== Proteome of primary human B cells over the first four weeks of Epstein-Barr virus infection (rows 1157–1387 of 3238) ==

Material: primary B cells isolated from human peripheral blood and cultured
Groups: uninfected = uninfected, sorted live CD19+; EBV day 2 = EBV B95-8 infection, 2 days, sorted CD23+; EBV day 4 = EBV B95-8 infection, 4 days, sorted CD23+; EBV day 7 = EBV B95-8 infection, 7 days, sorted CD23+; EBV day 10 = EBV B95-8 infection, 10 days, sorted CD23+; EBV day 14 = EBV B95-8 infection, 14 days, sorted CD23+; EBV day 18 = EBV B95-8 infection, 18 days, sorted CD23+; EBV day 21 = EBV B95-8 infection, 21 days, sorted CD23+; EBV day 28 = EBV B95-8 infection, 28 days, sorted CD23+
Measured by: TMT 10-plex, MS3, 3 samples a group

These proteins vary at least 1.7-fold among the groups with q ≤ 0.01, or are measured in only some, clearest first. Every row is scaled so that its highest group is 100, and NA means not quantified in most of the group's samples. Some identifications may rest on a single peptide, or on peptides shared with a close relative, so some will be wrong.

Gene,Protein,uninfected,EBV day 2,EBV day 4,EBV day 7,EBV day 10,EBV day 14,EBV day 18,EBV day 21,EBV day 28
ZBTB24,Zinc finger and BTB domain-containing protein 24,100,62,58,55,51,45,47,48,43
PMF1,Polyamine-modulated factor 1,100,58,42,44,43,38,41,38,42
HCCS,Holocytochrome c-type synthase,31,62,100,84,81,82,76,82,68
UIMC1,BRCA1-A complex subunit RAP80,100,79,46,42,42,39,38,33,40
RTN3,Reticulon-3,28,35,72,82,87,86,91,95,100
CAP1,Adenylyl cyclase-associated protein 1,100,64,43,45,46,45,49,47,45
ERN1,Serine/threonine-protein kinase/endoribonuclease IRE1,27,36,40,45,55,66,100,69,78
CCDC51,Mitochondrial potassium channel,46,38,80,95,96,100,98,89,93
TSPO,Translocator protein,100,50,27,24,26,30,29,27,24
NDUFAF4,NADH dehydrogenase [ubiquinone] 1 alpha subcomplex assembly factor 4,32,69,98,100,93,96,95,90,89
PLCG2,"1-phosphatidylinositol 4,5-bisphosphate phosphodiesterase gamma-2",100,58,50,50,56,52,52,47,45
ATP13A3,Polyamine-transporting ATPase 13A3,31,71,100,82,78,99,73,80,86
KIAA0319L,Dyslexia-associated protein KIAA0319-like protein,34,38,58,62,75,73,90,88,100
GALNT7,N-acetylgalactosaminyltransferase 7,44,49,65,72,73,80,82,88,100
RFFL,E3 ubiquitin-protein ligase rififylin,77,43,38,58,67,75,81,84,100
PPP1R9B,Neurabin-2,100,70,38,44,42,45,40,43,45
OSBPL2,Oxysterol-binding protein-related protein 2,100,81,36,31,42,43,45,41,50
ACSF2,"Medium-chain acyl-CoA ligase ACSF2, mitochondrial",100,42,29,40,49,50,60,53,55
LMNB1,Lamin-B1,100,56,43,46,49,44,48,44,44
TPP2,Tripeptidyl-peptidase 2,48,55,77,85,92,94,100,96,90
TOMM7,Mitochondrial import receptor subunit TOM7 homolog,20,36,93,97,94,100,99,93,68
ITPR2,"Inositol 1,4,5-trisphosphate-gated calcium channel ITPR2",61,40,47,58,69,78,87,83,100
MOB4,MOB-like protein phocein,100,72,46,41,45,45,48,45,50
PIK3C2B,Phosphatidylinositol 4-phosphate 3-kinase C2 domain-containing subunit beta,100,69,64,61,62,53,46,40,36
CCDC127,Coiled-coil domain-containing protein 127,100,54,36,40,42,44,44,49,48
IMPDH2,Inosine-5'-monophosphate dehydrogenase 2,41,66,100,81,73,59,60,60,58
SDE2,Splicing regulator SDE2,78,100,42,40,36,45,37,41,47
NANS,N-acetylneuraminate-9-phosphate synthase,53,45,55,69,80,77,100,85,86
CNTROB,Centrobin,100,57,29,34,38,35,39,37,42
H6PD,GDH/6PGL endoplasmic bifunctional protein,100,57,30,34,42,50,57,51,59
RGPD5,RANBP2-like and GRIP domain-containing protein 5/6,72,100,64,51,40,41,30,37,37
FHOD1,FH1/FH2 domain-containing protein 1,41,52,93,100,99,93,94,96,87
POLB,DNA polymerase beta,100,55,43,47,53,51,57,52,51
APOBR,Apolipoprotein B receptor,27,62,100,99,82,59,46,39,30
GPX1,Glutathione peroxidase 1,100,43,31,37,36,35,39,34,39
SSR1,Translocon-associated protein subunit alpha,54,40,43,57,78,87,100,94,99
PRKACB,cAMP-dependent protein kinase catalytic subunit beta,100,63,46,48,48,43,51,48,47
ZNF48,Zinc finger protein 48,100,85,59,57,56,50,48,44,47
KDM5C,Lysine-specific demethylase 5C,29,48,77,86,88,99,93,79,100
CD63,CD63 antigen,18,36,66,67,68,74,81,81,100
LARP1B,La-related protein 1B,23,47,66,79,83,82,93,100,96
DBNL,Drebrin-like protein,100,59,43,41,44,40,44,45,39
EZR,Ezrin,100,68,49,46,48,46,53,53,51
KICS2,KICSTOR subunit 2,100,69,42,39,41,46,46,45,45
OPA3,Optic atrophy 3 protein,100,69,31,29,33,36,43,38,44
MLKL,Mixed lineage kinase domain-like protein,54,34,63,92,94,91,100,91,86
SRP19,Signal recognition particle 19 kDa protein,43,56,72,79,78,88,100,89,89
GNPDA2,Glucosamine-6-phosphate deaminase 2,100,69,36,34,31,40,40,38,44
CDK5RAP1,Mitochondrial tRNA methylthiotransferase CDK5RAP1,32,100,81,60,52,55,42,53,55
PSTPIP2,Proline-serine-threonine phosphatase-interacting protein 2,37,33,36,65,75,95,83,94,100
CCS,Copper chaperone for superoxide dismutase,100,52,26,34,42,49,48,42,56
PPP1R12A,Protein phosphatase 1 regulatory subunit 12A,100,72,52,47,48,49,47,46,46
LTV1,Protein LTV1 homolog,31,100,100,91,84,85,65,81,79
NSUN6,tRNA (cytosine(72)-C(5))-methyltransferase NSUN6,37,62,100,92,91,88,79,81,78
UBXN6,UBX domain-containing protein 6,100,78,42,47,54,57,66,61,61
PARVB,Beta-parvin,36,61,99,98,100,93,98,100,95
ARHGEF1,Rho guanine nucleotide exchange factor 1,100,66,56,50,52,50,53,50,49
INSR,Insulin receptor,27,37,60,66,76,86,100,92,96
TSR1,Pre-rRNA-processing protein TSR1 homolog,36,78,100,87,79,72,68,68,69
MEAK7,MTOR-associated protein MEAK7,58,36,65,82,88,92,96,93,100
TANGO2,Transport and Golgi organization protein 2 homolog,100,60,42,40,46,40,48,47,47
TNFAIP3,Tumor necrosis factor alpha-induced protein 3,34,30,37,63,59,78,63,66,100
CEP131,Centrosomal protein of 131 kDa,38,58,100,96,85,79,79,92,90
MVK,Mevalonate kinase,39,49,76,92,95,92,100,97,100
STRAP,Serine-threonine kinase receptor-associated protein,46,78,99,95,95,91,90,100,85
PFKM,"ATP-dependent 6-phosphofructokinase, muscle type",47,68,92,91,92,100,94,94,88
GMPS,GMP synthase [glutamine-hydrolyzing],43,55,100,90,87,80,84,91,84
SLC7A5,Large neutral amino acids transporter small subunit 1,16,83,100,81,81,74,70,80,86
ERAP1,Endoplasmic reticulum aminopeptidase 1,53,42,44,63,75,84,100,94,97
PDE3B,"cGMP-inhibited 3',5'-cyclic phosphodiesterase 3B",41,36,64,79,98,100,97,98,94
TUBB,Tubulin beta chain,47,43,92,98,100,96,94,96,95
MBD1,Methyl-CpG-binding domain protein 1,100,61,42,40,45,46,55,50,54
SEC63,Translocation protein SEC63 homolog,44,45,71,78,88,90,100,89,95
LAMC1,Laminin subunit gamma-1,31,79,54,74,72,100,90,92,100
ABCF2,ATP-binding cassette sub-family F member 2,34,100,98,80,69,62,58,74,61
RNASE6,Ribonuclease K6,100,44,29,40,49,52,63,53,49
ITSN2,Intersectin-2,100,68,52,50,51,49,50,51,51
TST,Thiosulfate sulfurtransferase,34,34,76,84,89,99,97,82,100
EVI2A,Protein EVI2A,66,100,46,39,35,33,41,39,39
TAP1,Antigen peptide transporter 1,58,40,51,64,72,85,91,89,100
GGA2,ADP-ribosylation factor-binding protein GGA2,100,40,55,55,55,49,54,50,50
TPM3,Tropomyosin alpha-3 chain,100,68,48,48,45,44,46,43,49
TET3,Methylcytosine dioxygenase TET3,30,41,66,92,85,100,77,84,93
AK6,Adenylate kinase isoenzyme 6,28,100,80,60,50,59,52,59,58
DHRS7B,Dehydrogenase/reductase SDR family member 7B,33,42,51,60,67,83,74,76,100
NMRAL1,NmrA-like family domain-containing protein 1,40,42,90,88,100,85,91,93,89
SNX25,Sorting nexin-25,37,31,48,63,75,80,91,96,100
COLGALT1,Procollagen galactosyltransferase 1,41,65,100,87,84,85,81,80,82
SCO2,"Protein SCO2 homolog, mitochondrial",43,63,87,93,96,97,91,90,100
COL1A1,Collagen alpha-1(I) chain,100,57,80,23,48,17,8,11,39
PIN4,Peptidyl-prolyl cis-trans isomerase NIMA-interacting 4,100,60,45,42,45,42,49,45,47
CSRP1,Cysteine and glycine-rich protein 1,68,45,75,83,95,92,100,93,92
SAP130,Histone deacetylase complex subunit SAP130,100,61,47,43,45,43,44,40,40
BEND3,BEN domain-containing protein 3,35,100,87,75,67,58,53,61,60
NAGK,N-acetyl-D-glucosamine kinase,100,65,52,42,43,46,52,51,52
CENPT,Centromere protein T,36,34,82,100,99,92,93,90,92
NFYC,Nuclear transcription factor Y subunit gamma,100,74,50,49,45,44,46,44,46
ATG7,Ubiquitin-like modifier-activating enzyme ATG7,50,53,83,87,98,97,100,100,99
PC,"Pyruvate carboxylase, mitochondrial",42,30,70,83,99,99,100,95,81
ERAL1,"GTPase Era, mitochondrial",29,75,100,81,65,57,52,69,59
SEMA4D,Semaphorin-4D,32,29,51,72,86,74,84,88,100
SETD1B,Histone-lysine N-methyltransferase SETD1B,100,73,52,47,46,43,45,48,46
IST1,IST1 homolog,100,72,47,49,50,48,56,53,54
SLC38A10,Solute carrier family 38 member 10,38,42,41,48,60,68,82,82,100
IFIH1,Interferon-induced helicase C domain-containing protein 1,35,100,65,64,60,72,67,76,80
CNST,Consortin,100,98,48,46,44,49,49,47,50
RTCA,RNA 3'-terminal phosphate cyclase,100,58,33,30,35,39,42,39,49
SPTLC1,Serine palmitoyltransferase 1,44,66,94,100,99,92,93,95,97
QARS1,Glutamine--tRNA ligase,50,62,89,90,94,94,99,100,97
SMN1,Survival motor neuron protein,37,100,98,88,71,74,66,73,61
RFC2,Replication factor C subunit 2,51,43,100,96,90,86,84,84,79
SMYD2,N-lysine methyltransferase SMYD2,32,47,99,99,98,91,85,100,93
FLVCR1,Choline/ethanolamine transporter FLVCR1,26,54,100,76,72,71,68,84,83
PCCA,"Propionyl-CoA carboxylase alpha chain, mitochondrial",100,52,34,44,54,62,70,64,70
EML2,Echinoderm microtubule-associated protein-like 2,100,62,35,38,44,50,57,57,62
SIK3,Serine/threonine-protein kinase SIK3,100,62,39,28,25,27,24,26,26
TMEM165,Putative divalent cation/proton antiporter TMEM165,29,49,69,66,71,68,83,82,100
S100A13,Protein S100-A13,21,17,53,88,86,82,86,87,100
SLC25A46,Mitochondrial outer membrane protein SLC25A46,100,68,36,38,43,52,54,56,53
TAF1,Transcription initiation factor TFIID subunit 1,100,71,55,56,52,51,49,50,49
CENPH,Centromere protein H,21,38,100,86,77,71,75,78,82
HEATR3,HEAT repeat-containing protein 3,45,70,99,100,98,86,88,95,89
SLAMF1,Signaling lymphocytic activation molecule,20,100,51,48,47,53,43,42,47
TMEM131,Transmembrane protein 131,39,58,70,81,86,98,94,100,85
BCL2,Apoptosis regulator Bcl-2,100,54,33,32,33,34,37,31,48
SETD1A,Histone-lysine N-methyltransferase SETD1A,100,82,61,54,53,51,53,52,51
DDX10,Probable ATP-dependent RNA helicase DDX10,42,100,80,70,65,59,55,62,59
INPP4A,Inositol polyphosphate-4-phosphatase type I A,41,34,48,59,73,80,100,76,92
PTK2,Focal adhesion kinase 1,100,73,64,70,65,60,58,50,45
PGGT1B,Geranylgeranyl transferase type-1 subunit beta,100,61,43,42,42,43,41,41,39
CAPZA1,F-actin-capping protein subunit alpha-1,100,66,42,39,44,41,44,44,42
SDF4,45 kDa calcium-binding protein,34,51,65,79,69,97,71,95,100
GNA15,Guanine nucleotide-binding protein subunit alpha-15,19,29,49,64,92,100,79,89,72
IDH2,"Isocitrate dehydrogenase [NADP], mitochondrial",67,42,56,72,86,83,100,84,85
NUDC,Nuclear migration protein nudC,42,78,100,87,81,72,72,75,67
CLCN7,H(+)/Cl(-) exchange transporter 7,100,70,36,29,33,31,33,32,37
UBALD2,UBA-like domain-containing protein 2,41,37,76,77,83,80,100,92,90
SC5D,Lathosterol oxidase,23,63,61,66,66,71,67,59,100
USP13,Ubiquitin carboxyl-terminal hydrolase 13,47,43,89,100,98,85,82,88,91
BCL9L,B-cell CLL/lymphoma 9-like protein,100,53,51,52,45,40,34,34,30
DOCK8,Dedicator of cytokinesis protein 8,100,63,52,49,50,49,51,49,48
ZUP1,Zinc finger-containing ubiquitin peptidase 1,30,100,67,51,46,44,39,47,49
SMYD4,Protein-lysine N-methyltransferase SMYD4,47,46,93,91,92,94,95,100,92
CANX,Calnexin,46,50,60,68,80,85,100,91,94
LYPLAL1,Lysophospholipase-like protein 1,100,63,42,42,50,53,58,54,62
HSPA14,Heat shock 70 kDa protein 14,45,65,100,91,90,84,81,85,79
SLC25A32,Solute carrier family 25 member 32,33,100,81,65,57,60,50,56,50
ACYP2,Acylphosphatase-2,100,53,34,32,33,34,36,31,34
ZNF316,Zinc finger protein 316,100,67,48,46,44,42,46,43,49
GEMIN6,Gem-associated protein 6,39,74,100,84,76,75,71,66,67
YBX1,Y-box-binding protein 1,35,100,77,68,59,60,56,63,55
ACOX1,Peroxisomal acyl-coenzyme A oxidase 1,38,91,87,81,84,95,94,85,100
PPP1R14B,Protein phosphatase 1 regulatory subunit 14B,38,68,100,92,91,73,82,89,75
GRK5,G protein-coupled receptor kinase 5,100,56,41,42,42,41,46,43,37
FASTKD3,"FAST kinase domain-containing protein 3, mitochondrial",31,74,100,89,85,91,86,92,98
MRPS11,Small ribosomal subunit protein uS11m,43,50,88,100,96,99,95,91,88
NRDC,Nardilysin,37,66,95,87,94,83,100,93,88
CD69,Early activation antigen CD69,27,100,21,27,23,39,40,46,55
WIPF1,WAS/WASL-interacting protein family member 1,100,65,57,55,55,48,54,47,49
FAM234A,Protein FAM234A,47,37,65,67,74,75,80,84,100
KIF21B,Kinesin-like protein KIF21B,98,100,78,65,52,46,42,40,43
ING3,Inhibitor of growth protein 3,100,90,60,57,48,52,49,53,48
ZNF384,Zinc finger protein 384,100,74,48,44,50,43,45,43,50
KIAA1191,Putative monooxygenase p33MONOX,100,48,32,40,41,44,49,43,45
PLCG1,"1-phosphatidylinositol 4,5-bisphosphate phosphodiesterase gamma-1",51,41,83,94,97,91,100,92,97
CALU,Calumenin,41,43,48,62,72,89,99,97,100
MRPS14,Small ribosomal subunit protein uS14m,48,50,87,100,100,90,85,85,90
STK33,Serine/threonine-protein kinase 33,42,50,85,93,96,91,94,99,100
EPB41L5,Band 4.1-like protein 5,36,63,67,68,80,89,70,84,100
SYNE1,Nesprin-1,100,52,46,58,62,65,73,67,64
DMXL1,DmX-like protein 1,100,75,53,49,52,52,57,53,55
ZNF800,Zinc finger protein 800,100,77,40,44,43,49,40,45,40
CAMKK2,Calcium/calmodulin-dependent protein kinase kinase 2,41,75,94,100,99,93,86,91,93
ZFAND5,AN1-type zinc finger protein 5,25,100,49,43,34,34,32,38,36
WDR44,WD repeat-containing protein 44,100,78,42,40,43,41,46,42,43
SLC16A3,Monocarboxylate transporter 4,24,29,48,73,84,100,94,70,83
GRPEL1,"GrpE protein homolog 1, mitochondrial",43,100,94,90,68,78,65,67,67
SEL1L,Protein sel-1 homolog 1,36,49,45,53,64,73,93,81,100
ERP44,Endoplasmic reticulum resident protein 44,40,38,47,62,75,86,100,89,93
SH3BP5,SH3 domain-binding protein 5,83,100,71,46,40,47,41,49,48
MYO1D,Unconventional myosin-Id,44,41,41,51,69,74,85,78,100
BOLA3,BolA-like protein 3,38,47,75,85,85,86,87,94,100
RAPH1,Ras-associated and pleckstrin homology domains-containing protein 1,100,59,39,43,44,40,50,44,40
MX2,Interferon-induced GTP-binding protein Mx2,40,87,100,87,71,65,57,60,52
CLUH,Clustered mitochondria protein homolog,20,78,100,78,66,64,51,65,63
ELMO2,Engulfment and cell motility protein 2,100,49,43,44,45,46,44,47,44
PRXL2B,Prostamide/prostaglandin F synthase,100,69,47,57,52,48,40,36,42
PHC1,Polyhomeotic-like protein 1,100,51,62,57,53,43,40,38,38
RARS1,"Arginine--tRNA ligase, cytoplasmic",47,70,98,97,100,97,98,96,100
ZNF143,Zinc finger protein 143,100,76,51,49,52,46,51,50,48
MAN1B1,"Endoplasmic reticulum mannosyl-oligosaccharide 1,2-alpha-mannosidase",65,39,52,65,75,91,100,91,98
LASP1,LIM and SH3 domain protein 1,100,58,43,47,49,49,53,50,48
ATXN2,Ataxin-2,48,89,99,93,88,92,87,97,100
TRAPPC9,Trafficking protein particle complex subunit 9,100,73,45,43,47,50,55,54,55
ZC3H8,Zinc finger CCCH domain-containing protein 8,46,100,88,65,51,45,35,45,36
RAB4B,Ras-related protein Rab-4B,100,66,38,38,40,44,45,44,45
TSPYL1,Testis-specific Y-encoded-like protein 1,82,100,42,39,35,40,30,42,34
EIF2AK4,eIF-2-alpha kinase GCN2,61,53,84,93,96,100,98,100,99
TOMM34,Mitochondrial import receptor subunit TOM34,44,73,100,89,78,75,66,71,64
DNAJB1,DnaJ homolog subfamily B member 1,100,94,58,55,54,55,49,52,54
SH3BGRL,Adapter SH3BGRL,100,50,28,37,38,40,41,41,45
VCL,Vinculin,100,66,47,49,47,43,43,41,44
LMAN2,Vesicular integral-membrane protein VIP36,44,41,47,59,72,88,100,88,85
EEF2K,Eukaryotic elongation factor 2 kinase,48,41,89,100,89,85,82,79,93
Mgu,Uroporphyrinogen-III synthase,60,47,62,78,87,90,100,98,93
ERLIN2,Erlin-2,50,46,56,70,77,91,91,100,97
OCRL,Inositol polyphosphate 5-phosphatase OCRL,45,61,87,86,91,97,92,97,100
APMAP,Adipocyte plasma membrane-associated protein,100,60,39,38,45,50,53,52,54
SOD2,"Superoxide dismutase [Mn], mitochondrial",100,68,44,46,38,35,39,39,40
RRM2B,Ribonucleoside-diphosphate reductase subunit M2 B,100,49,39,42,43,41,47,43,45
CCDC47,PAT complex subunit CCDC47,49,69,88,89,89,93,96,96,100
VIPAS39,Spermatogenesis-defective protein 39 homolog,65,47,73,85,95,85,100,98,92
EHD3,EH domain-containing protein 3,100,59,30,23,26,24,23,23,26
SLX9,Ribosome biogenesis protein SLX9 homolog,36,100,82,66,60,55,53,55,57
ZNF131,Zinc finger protein 131,100,83,59,57,51,53,52,51,50
DLGAP4,Disks large-associated protein 4,100,68,40,48,52,52,55,53,55
HSPA5,Endoplasmic reticulum chaperone BiP,41,58,51,64,70,82,98,92,100
ZDHHC2,Palmitoyltransferase ZDHHC2,100,84,58,50,43,45,41,40,41
RANBP1,Ran-specific GTPase-activating protein,45,57,100,90,95,81,90,87,94
EMC4,ER membrane protein complex subunit 4,37,63,77,86,95,89,100,96,100
YWHAB,14-3-3 protein beta/alpha,100,74,44,41,43,41,44,44,44
AGO4,Protein argonaute-4,100,62,41,40,42,43,43,43,42
OAS1,2'-5'-oligoadenylate synthase 1,35,62,72,91,87,86,90,97,100
PRC1,Protein regulator of cytokinesis 1,24,17,100,79,61,66,52,59,58
AKAP13,A-kinase anchor protein 13,100,71,50,50,53,51,55,51,50
NIF3L1,NIF3-like protein 1,100,61,47,40,43,44,51,44,49
ZNF93,Zinc finger protein 93,32,42,100,84,72,78,67,73,69
NEK7,Serine/threonine-protein kinase Nek7,100,78,52,47,46,48,52,50,48
UBE2G1,Ubiquitin-conjugating enzyme E2 G1,41,50,78,81,90,84,100,98,84
UBR7,Putative E3 ubiquitin-protein ligase UBR7,50,35,75,81,92,81,88,92,100
HAX1,HCLS1-associated protein X-1,44,71,100,97,99,90,92,86,90